== Cecal content metabolites (CE-MS, positive mode) of SPF BALB/c mice fed five diets differing in fiber ==

Female BALB/c mice raised under specific-pathogen-free conditions were fed one of five diets for 40 days: a fiber-free diet, a fiber-rich diet, a fiber-supplemented diet, an inulin-supplemented diet, or a standard commercial LabDiet chow. Freeze-dried cecal contents were then extracted and analysed by capillary electrophoresis–mass spectrometry. The cecum is the main site of microbial fermentation in mice, so its contents reflect both what the diet supplies and what gut bacteria make from undigested material such as fiber.

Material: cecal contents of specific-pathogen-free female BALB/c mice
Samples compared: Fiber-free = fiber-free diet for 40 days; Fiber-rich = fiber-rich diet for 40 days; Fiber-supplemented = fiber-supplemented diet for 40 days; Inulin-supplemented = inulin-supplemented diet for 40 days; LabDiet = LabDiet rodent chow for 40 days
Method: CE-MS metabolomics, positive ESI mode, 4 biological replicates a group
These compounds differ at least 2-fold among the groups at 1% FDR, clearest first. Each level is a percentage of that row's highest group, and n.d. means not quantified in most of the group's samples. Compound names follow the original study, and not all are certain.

Hydroxyproline	Fiber-free = 4, Fiber-rich = 23, Fiber-supplemented = 7, Inulin-supplemented = 5, LabDiet = 100
Thiamine	Fiber-free = 10, Fiber-rich = 53, Fiber-supplemented = 9, Inulin-supplemented = 10, LabDiet = 100
Arginine	Fiber-free = 4, Fiber-rich = 100, Fiber-supplemented = 5, Inulin-supplemented = 31, LabDiet = 40
Glucosamine	Fiber-free = 9, Fiber-rich = 100, Fiber-supplemented = 6, Inulin-supplemented = 85, LabDiet = 60
1-Amino-2-propanol	Fiber-free = 13, Fiber-rich = 35, Fiber-supplemented = 6, Inulin-supplemented = 100, LabDiet = 35
beta-Alanine	Fiber-free = 22, Fiber-rich = 80, Fiber-supplemented = 16, Inulin-supplemented = 80, LabDiet = 100
Cystine	Fiber-free = 37, Fiber-rich = 11, Fiber-supplemented = 66, Inulin-supplemented = 100, LabDiet = 11
Pyridoxamine	Fiber-free = 28, Fiber-rich = 63, Fiber-supplemented = 24, Inulin-supplemented = 100, LabDiet = 61
N1-Acetylspermidine	Fiber-free = 18, Fiber-rich = 45, Fiber-supplemented = 14, Inulin-supplemented = 28, LabDiet = 100
Pipecolic acid	Fiber-free = 46, Fiber-rich = 45, Fiber-supplemented = 25, Inulin-supplemented = 28, LabDiet = 100
N8-Acetylspermidine	Fiber-free = 25, Fiber-rich = 44, Fiber-supplemented = 17, Inulin-supplemented = 48, LabDiet = 100
Betaine	Fiber-free = 17, Fiber-rich = 100, Fiber-supplemented = 13, Inulin-supplemented = 27, LabDiet = 33
5-Aminopentanoic acid	Fiber-free = 31, Fiber-rich = 54, Fiber-supplemented = 23, Inulin-supplemented = 100, LabDiet = 49
ADMA	Fiber-free = 27, Fiber-rich = 89, Fiber-supplemented = 26, Inulin-supplemented = 50, LabDiet = 100
7-Methylguanine	Fiber-free = 39, Fiber-rich = 72, Fiber-supplemented = 35, Inulin-supplemented = 100, LabDiet = 63
N6,N6,N6-Trimethyllysine	Fiber-free = 35, Fiber-rich = 85, Fiber-supplemented = 29, Inulin-supplemented = 43, LabDiet = 100
Homoserine	Fiber-free = 33, Fiber-rich = 92, Fiber-supplemented = 39, Inulin-supplemented = 100, LabDiet = 83

Hydroxyproline and thiamine are highest with the LabDiet chow, and arginine, betaine and glucosamine peak with the fiber-rich diet. The fiber-free and fiber-supplemented groups run low for many of these rows and look alike, which suggests the added fiber there contributes little fermentable or plant-derived material. Cystine is the exception, highest with inulin and fiber supplementation and lowest with the fiber-rich diet and the chow.